Title: Metabolites of mouse bone marrow-derived macrophages, wild type and Nos2 knockout, resting or LPS-activated

Bone marrow-derived macrophages from wild-type and Nos2 knockout mice were left resting or activated with bacterial lipopolysaccharide (LPS) for 24 hours, then profiled by gas chromatography–mass spectrometry. Nos2 encodes inducible nitric oxide synthase (iNOS), which LPS strongly induces and which converts arginine into nitric oxide and citrulline. Nitric oxide inhibits several mitochondrial enzymes, so the comparison shows how much of the metabolic rewiring in activated macrophages depends on it.

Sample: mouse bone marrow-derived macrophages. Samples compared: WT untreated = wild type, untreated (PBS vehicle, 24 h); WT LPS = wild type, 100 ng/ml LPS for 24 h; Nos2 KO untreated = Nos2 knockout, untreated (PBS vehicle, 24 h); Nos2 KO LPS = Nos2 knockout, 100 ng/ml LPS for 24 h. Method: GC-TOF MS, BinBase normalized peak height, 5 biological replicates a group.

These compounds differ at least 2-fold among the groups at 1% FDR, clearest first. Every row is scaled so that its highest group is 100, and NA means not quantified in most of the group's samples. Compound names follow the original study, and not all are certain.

Fructose 1,6-bisphosphate [WT untreated = 6, WT LPS = 10, Nos2 KO untreated = 9, Nos2 KO LPS = 100]
Ornithine [WT untreated = 15, WT LPS = 37, Nos2 KO untreated = 13, Nos2 KO LPS = 100]
Glucose 6-phosphate [WT untreated = 9, WT LPS = 78, Nos2 KO untreated = 19, Nos2 KO LPS = 100]
Putrescine [WT untreated = 9, WT LPS = 55, Nos2 KO untreated = 9, Nos2 KO LPS = 100]
Fructose 6-phosphate [WT untreated = 11, WT LPS = 69, Nos2 KO untreated = 16, Nos2 KO LPS = 100]
Lactic acid [WT untreated = 15, WT LPS = 100, Nos2 KO untreated = 16, Nos2 KO LPS = 86]
Nicotinamide [WT untreated = 17, WT LPS = 87, Nos2 KO untreated = 15, Nos2 KO LPS = 100]
Urea [WT untreated = 25, WT LPS = 66, Nos2 KO untreated = 40, Nos2 KO LPS = 100]
Sorbitol [WT untreated = 17, WT LPS = 100, Nos2 KO untreated = 18, Nos2 KO LPS = 77]
Citrulline [WT untreated = 17, WT LPS = 100, Nos2 KO untreated = 20, Nos2 KO LPS = 22]
Fructose [WT untreated = 27, WT LPS = 80, Nos2 KO untreated = 36, Nos2 KO LPS = 100]
Hexonic acid [WT untreated = 28, WT LPS = 62, Nos2 KO untreated = 22, Nos2 KO LPS = 100]
Succinic acid [WT untreated = 19, WT LPS = 100, Nos2 KO untreated = 17, Nos2 KO LPS = 88]
Uracil [WT untreated = 26, WT LPS = 95, Nos2 KO untreated = 24, Nos2 KO LPS = 100]
Cystine [WT untreated = 27, WT LPS = 100, Nos2 KO untreated = 35, Nos2 KO LPS = 92]
Fructose 1-phosphate [WT untreated = 31, WT LPS = 69, Nos2 KO untreated = 19, Nos2 KO LPS = 100]
Isothreonic acid [WT untreated = 30, WT LPS = 65, Nos2 KO untreated = 32, Nos2 KO LPS = 100]
Creatinine [WT untreated = 42, WT LPS = 60, Nos2 KO untreated = 37, Nos2 KO LPS = 100]
IMP [WT untreated = 24, WT LPS = 100, Nos2 KO untreated = 39, Nos2 KO LPS = 100]
myo-Inositol [WT untreated = 100, WT LPS = 49, Nos2 KO untreated = 81, Nos2 KO LPS = 35]
N-Acetylaspartic acid [WT untreated = 100, WT LPS = 37, Nos2 KO untreated = 73, Nos2 KO LPS = 35]
Maltose [WT untreated = 42, WT LPS = 100, Nos2 KO untreated = 50, Nos2 KO LPS = 76]
Glyceric acid [WT untreated = 38, WT LPS = 41, Nos2 KO untreated = 100, Nos2 KO LPS = 89]
Glutamic acid [WT untreated = 92, WT LPS = 45, Nos2 KO untreated = 86, Nos2 KO LPS = 100]
Hexitol [WT untreated = 100, WT LPS = 67, Nos2 KO untreated = 80, Nos2 KO LPS = 49]
Ribose 5-phosphate [WT untreated = 55, WT LPS = 100, Nos2 KO untreated = 42, Nos2 KO LPS = 75]

Citrulline is highest in LPS-activated wild-type cells and stays low in activated knockout cells, as expected when iNOS is missing. In activated knockout macrophages, ornithine and putrescine rise instead, which fits arginine being routed through arginase and polyamine synthesis. Lactic acid and succinic acid increase with LPS in both genotypes, while sugar phosphates such as fructose 1,6-bisphosphate, glucose 6-phosphate and fructose 6-phosphate peak in activated knockout cells.